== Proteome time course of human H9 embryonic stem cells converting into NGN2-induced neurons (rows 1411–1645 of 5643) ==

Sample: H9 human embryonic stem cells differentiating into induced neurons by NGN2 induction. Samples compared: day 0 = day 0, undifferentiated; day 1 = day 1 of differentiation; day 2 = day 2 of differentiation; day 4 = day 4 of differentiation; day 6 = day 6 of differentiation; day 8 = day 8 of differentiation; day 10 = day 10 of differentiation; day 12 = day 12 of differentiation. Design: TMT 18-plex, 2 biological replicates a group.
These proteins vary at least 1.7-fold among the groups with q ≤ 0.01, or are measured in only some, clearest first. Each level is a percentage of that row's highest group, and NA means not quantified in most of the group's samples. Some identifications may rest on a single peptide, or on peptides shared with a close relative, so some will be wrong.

gene	name	day 0	day 1	day 2	day 4	day 6	day 8	day 10	day 12
TMEM62	Transmembrane protein 62	23	73	58	49	62	80	91	100
PDZRN3	E3 ubiquitin-protein ligase PDZRN3	22	66	100	66	47	50	55	59
METTL25	Probable methyltransferase-like protein 25	97	100	88	53	42	34	27	24
BBS7	BBSome complex member BBS7	28	32	43	65	83	88	95	100
HLTF	Helicase-like transcription factor	100	53	44	40	36	23	32	39
PUS1	Pseudouridylate synthase 1 homolog	100	67	48	42	34	29	26	23
KIF22	Kinesin-like protein KIF22	100	78	53	32	33	32	29	26
LUZP1	Leucine zipper protein 1	100	95	88	64	53	36	30	28
NAAA	N-acylethanolamine-hydrolyzing acid amidase	28	96	100	92	68	40	33	33
ALDH6A1	Methylmalonate-semialdehyde/malonate-semialdehyde dehydrogenase [acylating], mitochondrial	27	42	76	100	94	97	81	67
CENPU	Centromere protein U	100	82	67	41	48	25	22	27
ZCCHC9	Zinc finger CCHC domain-containing protein 9	100	80	70	51	39	31	27	25
ECE1	Endothelin-converting enzyme 1	73	90	100	47	45	34	32	27
PDE1C	Dual specificity calcium/calmodulin-dependent 3',5'-cyclic nucleotide phosphodiesterase 1C	16	23	32	42	44	85	100	99
CHN1	N-chimaerin	33	27	33	44	61	78	94	100
ACP2	Lysosomal acid phosphatase	23	37	50	73	81	89	99	100
ITGAV	Integrin alpha-V	79	100	83	65	54	40	38	27
CPQ	Carboxypeptidase Q	25	42	69	84	86	99	98	100
GALC	Galactocerebrosidase	26	32	42	73	96	76	79	100
IRF2BPL	Probable E3 ubiquitin-protein ligase IRF2BPL	100	39	25	41	35	30	31	31
ERFE	Erythroferrone	19	89	100	40	51	28	30	32
RACGAP1	Rac GTPase-activating protein 1	64	100	74	31	37	29	27	28
LAMB1	Laminin subunit beta-1	19	90	51	41	36	100	87	53
KIF20A	Kinesin-like protein KIF20A	100	99	72	34	40	31	28	28
ARHGEF10	Rho guanine nucleotide exchange factor 10	100	81	67	42	38	32	25	26
RECQL5	ATP-dependent DNA helicase Q5	100	42	34	30	22	30	30	18
SRPK1	SRSF protein kinase 1	100	52	43	30	33	19	22	27
NFKB1	Nuclear factor NF-kappa-B p105 subunit	27	61	84	100	88	76	58	46
CDK6	Cyclin-dependent kinase 6	26	100	77	53	44	37	25	23
FHIT	Bis(5'-adenosyl)-triphosphatase	24	25	29	84	99	88	98	100
CHAF1B	Chromatin assembly factor 1 subunit B	100	91	62	36	37	27	27	30
ESF1	ESF1 homolog	100	53	34	39	38	17	17	22
TSR1	Pre-rRNA-processing protein TSR1 homolog	100	53	42	47	45	25	26	25
BCL2	Apoptosis regulator Bcl-2	15	17	30	72	100	70	67	60
BTF3	Transcription factor BTF3	100	74	59	42	38	28	30	28
ASPM	Abnormal spindle-like microcephaly-associated protein	100	77	56	33	41	27	32	30
ASMTL	Probable bifunctional dTTP/UTP pyrophosphatase/methyltransferase protein	18	40	100	51	30	27	25	24
FDFT1	Squalene synthase	100	71	64	26	34	59	55	48
MSRA	Mitochondrial peptide methionine sulfoxide reductase	24	28	50	72	82	100	97	83
DNASE2	Deoxyribonuclease-2-alpha	81	100	95	80	59	41	35	24
TTC27	Tetratricopeptide repeat protein 27	100	58	39	39	31	30	31	25
PHLPP1	PH domain leucine-rich repeat-containing protein phosphatase 1	100	42	32	47	48	35	30	23
CDC6	Cell division control protein 6 homolog	94	100	29	20	20	26	23	21
PWP2	Periodic tryptophan protein 2 homolog	100	55	49	41	34	24	25	25
INKA1	PAK4-inhibitor INKA1	18	25	63	43	63	91	80	100
TGM2	Protein-glutamine gamma-glutamyltransferase 2	26	61	82	57	45	43	64	100
SYTL1	Synaptotagmin-like protein 1	15	33	50	100	37	25	22	14
NOP2	28S rRNA (cytosine(4447)-C(5))-methyltransferase	100	48	32	27	24	24	23	24
VAT1L	Synaptic vesicle membrane protein VAT-1 homolog-like	100	45	32	16	19	30	42	44
KIF2C	Kinesin-like protein KIF2C	100	46	44	20	20	19	24	15
VSNL1	Visinin-like protein 1	100	51	44	35	24	29	33	21
CLUH	Clustered mitochondria protein homolog	100	73	52	38	29	30	29	27
PPP3CC	Serine/threonine-protein phosphatase 2B catalytic subunit gamma isoform	25	32	37	43	50	76	90	100
COCH	Cochlin	100	29	18	17	32	38	51	53
ZNF532	Zinc finger protein 532	100	33	22	35	33	46	46	33
KNOP1	Lysine-rich nucleolar protein 1	100	43	22	23	23	19	21	22
SPECC1L	Cytospin-A	24	51	63	58	54	66	80	100
CAMK2D	Calcium/calmodulin-dependent protein kinase type II subunit delta	29	31	41	77	86	93	93	100
GAB2	GRB2-associated-binding protein 2	29	36	40	46	77	95	100	99
BOP1	Ribosome biogenesis protein BOP1	100	44	38	33	27	23	24	27
FOXP4	Forkhead box protein P4	25	40	57	100	85	57	65	68
GSDME	Gasdermin-E	27	36	49	67	85	100	95	82
PTMS	Parathymosin	17	30	36	61	72	88	92	100
PHF20L1	PHD finger protein 20-like protein 1	14	28	24	32	34	70	73	100
EPHB3	Ephrin type-B receptor 3	24	45	77	100	90	92	77	63
CPM	Carboxypeptidase M	37	100	71	39	28	22	20	19
CXXC5	CXXC-type zinc finger protein 5	24	28	32	39	52	63	84	100
RABEP2	Rab GTPase-binding effector protein 2	23	46	47	52	71	96	100	97
FLYWCH2	FLYWCH family member 2	25	26	31	37	56	77	100	97
NDUFS5	NADH dehydrogenase [ubiquinone] iron-sulfur protein 5	19	37	40	49	43	78	88	100
POLQ	DNA polymerase theta	100	60	60	31	25	23	21	20
UCK2	Uridine-cytidine kinase 2	100	65	41	34	32	31	28	25
IGLON5	IgLON family member 5	78	100	62	30	22	21	28	38
TMEM35A	Novel acetylcholine receptor chaperone	15	17	18	20	37	64	81	100
SPAG5	Sperm-associated antigen 5	100	86	70	35	39	31	32	29
NOL6	Nucleolar protein 6	100	52	35	31	26	22	22	24
SLC19A2	Thiamine transporter 1	100	52	56	14	11	16	10	10
SUMF1	Formylglycine-generating enzyme	100	75	75	75	56	40	34	27
MAOA	Amine oxidase [flavin-containing] A	97	100	77	45	35	23	22	21
AGPAT3	1-acyl-sn-glycerol-3-phosphate acyltransferase gamma	26	38	29	38	54	75	94	100
MOCS1	Molybdenum cofactor biosynthesis protein 1	69	85	100	55	52	42	30	24
NRGN	Neurogranin	NA	18	100	86	78	65	67	73
GPD1	Glycerol-3-phosphate dehydrogenase [NAD(+)], cytoplasmic	56	95	100	80	48	36	35	23
GPRC5C	G-protein coupled receptor family C group 5 member C	61	100	83	59	38	43	35	24
FTL	Ferritin light chain	48	100	73	31	25	21	29	31
NUMBL	Numb-like protein	21	82	100	44	46	35	47	63
YTHDC2	3'-5' RNA helicase YTHDC2	100	85	72	55	42	37	33	28
RAP1GDS1	Rap1 GTPase-GDP dissociation stimulator 1	26	33	46	54	61	77	93	100
SYN1	Synapsin-1	30	25	16	21	54	87	100	95
MPRIP	Myosin phosphatase Rho-interacting protein	25	53	94	100	73	59	72	79
JAKMIP2	Janus kinase and microtubule-interacting protein 2	24	47	73	93	92	85	99	100
NUP153	Nuclear pore complex protein Nup153	100	43	32	27	31	22	21	22
XYLT2	Xylosyltransferase 2	100	63	57	53	43	29	28	25
TBC1D20	TBC1 domain family member 20	26	47	62	54	66	94	97	100
ZNF362	Zinc finger protein 362	24	32	38	50	57	94	100	97
TCF7L1	Transcription factor 7-like 1	100	50	43	35	32	25	26	26
BLM	RecQ-like DNA helicase BLM	100	71	51	39	42	27	26	30
TMX4	Thioredoxin-related transmembrane protein 4	26	37	44	60	74	89	100	93
DNAJB4	DnaJ homolog subfamily B member 4	26	98	100	93	78	46	37	55
DSG3	Desmoglein-3	15	22	23	100	47	17	18	17
EPB41L1	Isoform of Q9H4G0, Band 4.1-like protein 1	30	29	34	49	55	74	94	100
UBE2L6	Ubiquitin/ISG15-conjugating enzyme E2 L6	29	30	35	85	100	91	98	91
EPB41L4B	Band 4.1-like protein 4B	100	51	45	44	34	23	26	29
SPATS2L	SPATS2-like protein	100	51	36	33	27	31	34	39
GBP2	Guanylate-binding protein 2	16	100	91	99	51	50	45	24
WRN	Bifunctional 3'-5' exonuclease/ATP-dependent helicase WRN	100	84	72	65	60	33	29	35
DPYSL2	Isoform of Q16555, Dihydropyrimidinase-related protein 2	29	30	47	46	48	82	100	100
RAB3B	Ras-related protein Rab-3B	100	99	71	31	31	24	23	21
PRKCQ	Protein kinase C theta type	100	95	76	56	42	38	31	25
TSR3	18S rRNA aminocarboxypropyltransferase	100	55	41	33	32	24	27	31
GOLPH3L	Golgi phosphoprotein 3-like	100	57	43	28	23	32	28	20
TYSND1	Peroxisomal leader peptide-processing protease	100	69	61	54	42	28	26	25
PGGHG	Protein-glucosylgalactosylhydroxylysine glucosidase	100	78	67	50	32	28	26	26
CYB5R4	Cytochrome b5 reductase 4	22	33	49	62	81	62	63	100
REXO2	Oligoribonuclease, mitochondrial	100	76	60	41	27	29	30	24
FER	Tyrosine-protein kinase Fer	25	51	57	93	100	88	86	83
CUL4A	Cullin-4A	100	72	57	51	44	37	33	28
SETD6	N-lysine methyltransferase SETD6	100	68	58	46	37	36	31	25
FADS2	Acyl-CoA 6-desaturase	100	78	60	24	29	35	31	30
YOD1	Ubiquitin thioesterase OTU1	23	36	41	57	71	93	100	99
NME4	Nucleoside diphosphate kinase, mitochondrial	87	100	64	40	30	27	22	21
RAB3A	Ras-related protein Rab-3A	17	27	36	25	31	64	91	100
APLP2	Amyloid beta precursor like protein 2	100	61	44	27	28	30	34	29
PGAP1	GPI inositol-deacylase	25	27	40	84	100	84	97	100
MCCC1	Methylcrotonoyl-CoA carboxylase subunit alpha, mitochondrial	93	79	100	64	48	40	35	25
SPDL1	Protein Spindly	53	100	65	35	35	30	30	28
GMNN	Geminin	100	95	64	34	39	27	28	26
AEBP1	Adipocyte enhancer-binding protein 1	100	41	27	20	19	15	14	17
SLC7A1	High affinity cationic amino acid transporter 1	85	100	80	20	28	33	37	39
ITPK1	Inositol-tetrakisphosphate 1-kinase	100	51	36	31	27	30	43	50
HACL1	2-hydroxyacyl-CoA lyase 1	100	78	62	36	28	36	32	27
ZNRD2	Protein ZNRD2	100	51	32	24	19	22	18	18
SMUG1	Single-strand selective monofunctional uracil DNA glycosylase	29	39	57	79	83	84	96	100
ZNF622	Cytoplasmic 60S subunit biogenesis factor ZNF622	100	64	49	41	36	30	29	29
TRAIP	E3 ubiquitin-protein ligase TRAIP	72	100	60	39	45	30	31	27
GAS6	Growth arrest-specific protein 6	64	24	31	67	75	91	100	96
GSN	Gelsolin	26	34	68	100	75	66	62	49
ARSA	Arylsulfatase A	30	32	49	65	73	89	99	100
CRYBG3	Very large A-kinase anchor protein	29	41	62	76	97	100	91	75
LARP7	La-related protein 7	28	67	91	100	95	84	85	84
SYNGR2	Synaptogyrin-2	100	78	77	65	50	35	30	24
TTC38	Tetratricopeptide repeat protein 38	87	80	100	58	49	28	27	28
TRIP10	Cdc42-interacting protein 4	100	94	80	60	38	29	27	26
LANCL1	Glutathione S-transferase LANCL1	24	34	50	64	65	91	100	93
EFS	Embryonal Fyn-associated substrate	30	25	59	59	95	100	89	87
PACC1	Proton-activated chloride channel	24	30	42	51	68	88	97	100
DDAH1	N(G),N(G)-dimethylarginine dimethylaminohydrolase 1	40	34	28	27	37	55	76	100
ADCY9	Adenylate cyclase type 9	27	58	95	94	84	87	100	91
NQO2	Ribosyldihydronicotinamide dehydrogenase [quinone]	100	73	59	43	34	32	29	24
ZNF670	Zinc finger protein 670	100	68	35	29	28	21	20	16
PKMYT1	Membrane-associated tyrosine- and threonine-specific cdc2-inhibitory kinase	100	75	60	29	32	24	25	28
TRIM45	E3 ubiquitin-protein ligase TRIM45	82	75	100	60	41	20	21	18
OPHN1	Oligophrenin-1	17	19	25	56	80	46	53	100
LRRFIP1	Leucine-rich repeat flightless-interacting protein 1	92	95	100	65	50	42	34	30
LNPK	Endoplasmic reticulum junction formation protein lunapark	28	38	55	55	68	80	89	100
SKA1	SKA complex subunit 1	92	100	85	43	43	29	30	26
GPC1	Glypican-1	23	61	100	73	69	67	73	69
BCL7A	B-cell CLL/lymphoma 7 protein family member A	22	41	44	52	67	100	100	87
DIAPH1	Protein diaphanous homolog 1	100	89	80	50	40	31	32	30
GNL3	Guanine nucleotide-binding protein-like 3	100	57	41	39	32	27	25	26
TSPAN15	Tetraspanin-15	14	41	100	68	57	41	47	51
USP31	Ubiquitin carboxyl-terminal hydrolase 31	27	34	58	64	73	62	76	100
PCDHGB1	Protocadherin gamma-B1	29	31	26	68	74	65	89	100
ABHD14B	Putative protein-lysine deacylase ABHD14B	27	39	59	100	79	64	50	41
FERMT1	Fermitin family homolog 1	100	92	51	32	24	26	24	24
CDYL	Chromodomain Y-like protein	84	100	80	48	40	34	32	30
ARHGAP18	Rho GTPase-activating protein 18	100	64	53	48	40	35	35	28
DDX27	Probable ATP-dependent RNA helicase DDX27	100	55	50	46	37	25	24	28
CORO7	Coronin-7	30	33	50	55	71	85	93	100
RAB30	Ras-related protein Rab-30	29	100	80	34	37	54	61	66
RAB20	Ras-related protein Rab-20	100	63	32	25	22	20	17	15
EMILIN1	EMILIN-1	19	32	68	100	95	45	42	31
ATP6V0A1	V-type proton ATPase 116 kDa subunit a 1	27	31	36	46	52	71	93	100
APP	Amyloid-beta precursor protein	100	39	27	26	26	35	48	51
PITPNM2	Membrane-associated phosphatidylinositol transfer protein 2	25	28	32	55	71	78	84	100
FLVCR1	Choline/ethanolamine transporter FLVCR1	36	100	86	30	30	25	24	25
CENPH	Centromere protein H	100	48	42	32	38	29	31	29
MARCKSL1	MARCKS-related protein	24	33	32	34	56	71	96	100
NSD1	Histone-lysine N-methyltransferase, H3 lysine-36 specific	100	76	54	45	36	33	29	29
RAB36	Ras-related protein Rab-36	24	38	66	94	100	88	84	66
BAK1	Bcl-2 homologous antagonist/killer	100	99	97	89	65	41	30	23
CRIPT	Cysteine-rich PDZ-binding protein	31	10	13	13	11	62	100	18
PCGF3	Polycomb group RING finger protein 3	28	40	53	67	80	93	95	100
SALL1	Sal-like protein 1	100	55	32	25	28	25	20	18
CAMTA2	Calmodulin-binding transcription activator 2	22	100	85	34	28	28	27	33
RPF2	Ribosome production factor 2 homolog	100	63	44	42	37	30	26	29
OSBPL3	Oxysterol-binding protein-related protein 3	31	33	58	93	88	83	99	100
CILP2	Cartilage intermediate layer protein 2	33	26	23	22	43	52	81	100
ARHGEF10L	Rho guanine nucleotide exchange factor 10-like protein	31	30	37	48	66	67	78	100
VPS26B	Vacuolar protein sorting-associated protein 26B	23	40	49	65	73	86	88	100
RGPD5	RANBP2-like and GRIP domain-containing protein 5/6	100	97	75	62	52	33	27	33
UTP18	U3 small nucleolar RNA-associated protein 18 homolog	100	55	43	37	32	25	22	25
TMEM59L	Transmembrane protein 59-like	100	44	29	22	29	50	60	83
PLBD1	Phospholipase B-like 1	100	70	46	40	31	30	24	21
KIF18A	Kinesin-like protein KIF18A	100	96	72	33	41	26	25	27
CDC42EP2	Cdc42 effector protein 2	47	26	65	100	85	78	61	58
E7EVH7	readthrough, Kinesin light chain	30	30	38	41	51	64	86	100
COL5A1	Collagen alpha-1(V) chain	39	51	100	90	85	48	33	25
TCAF1	TRPM8 channel-associated factor 1	29	55	79	63	76	98	100	91
SWAP70	Switch-associated protein 70	66	86	100	71	56	43	34	29
CCT6B	T-complex protein 1 subunit zeta-2	26	48	79	100	80	75	69	59
DOCK11	Dedicator of cytokinesis protein 11	25	24	38	60	83	67	77	100
EIF2S3	Eukaryotic translation initiation factor 2 subunit 3	100	62	45	44	48	22	27	32
ANKRD13D	Ankyrin repeat domain-containing protein 13D	15	23	32	42	49	75	91	100
DOP1B	Protein DOP1B	31	34	52	74	91	100	95	96
KDM2B	Lysine-specific demethylase 2B	100	40	28	29	29	34	34	34
TSC22D4	TSC22 domain family protein 4	28	39	51	79	75	90	100	94
CDCA2	Cell division cycle-associated protein 2	100	69	50	33	34	30	28	28
FN1	Fibronectin	100	36	22	25	29	39	31	24
PBK	Lymphokine-activated killer T-cell-originated protein kinase	25	58	100	73	68	50	51	47
NAGK	N-acetyl-D-glucosamine kinase	29	37	65	91	75	83	90	100
NAALAD2	N-acetylated-alpha-linked acidic dipeptidase 2	23	28	27	100	73	58	59	43
NAPA	Alpha-soluble NSF attachment protein	27	39	58	63	61	78	97	100
UTP4	U3 small nucleolar RNA-associated protein 4 homolog	100	58	37	34	30	26	25	26
LRRN1	Leucine-rich repeat neuronal protein 1	53	100	42	22	14	8	10	6
PAM	Peptidyl-glycine alpha-amidating monooxygenase	46	29	43	70	69	81	100	85
LRRC42	Leucine-rich repeat-containing protein 42	30	100	84	69	79	23	13	43
KBTBD11	Kelch repeat and BTB domain-containing protein 11	28	32	32	43	64	92	95	100
TBRG4	FAST kinase domain-containing protein 4	100	82	76	58	42	38	34	29
EVI5	Ecotropic viral integration site 5 protein homolog	29	51	73	87	89	100	93	86
SNX15	Sorting nexin-15	29	38	47	57	73	96	96	100
CFAP298	Cilia- and flagella-associated protein 298	87	100	73	44	39	39	32	29
LRRC8D	Volume-regulated anion channel subunit LRRC8D	35	30	28	100	72	60	56	47
AGA	N(4)-(beta-N-acetylglucosaminyl)-L-asparaginase	24	60	62	79	83	92	100	94
LFNG	Beta-1,3-N-acetylglucosaminyltransferase lunatic fringe	15	100	41	36	37	27	25	19
BEND5	BEN domain-containing protein 5	24	69	57	66	86	85	85	100
SEMA5B	Semaphorin-5B	25	39	100	79	91	69	76	78
RGS12	Regulator of G-protein signaling 12	28	41	40	46	75	64	75	100
ALDH1L2	Mitochondrial 10-formyltetrahydrofolate dehydrogenase	29	59	90	95	79	100	92	85
POLR1B	DNA-directed RNA polymerase I subunit RPA2	100	42	33	38	36	26	27	29
RTN4	Reticulon-4	30	28	32	33	46	72	93	100
TMEM68	DGAT1/2-independent enzyme synthesizing storage lipids	30	34	41	67	75	80	93	100
DENND1B	DENN domain-containing protein 1B	19	20	32	63	86	100	91	96
FABP7	Fatty acid-binding protein, brain	100	66	61	36	23	30	31	22
CARD8	Caspase recruitment domain-containing protein 8	28	41	46	53	68	85	90	100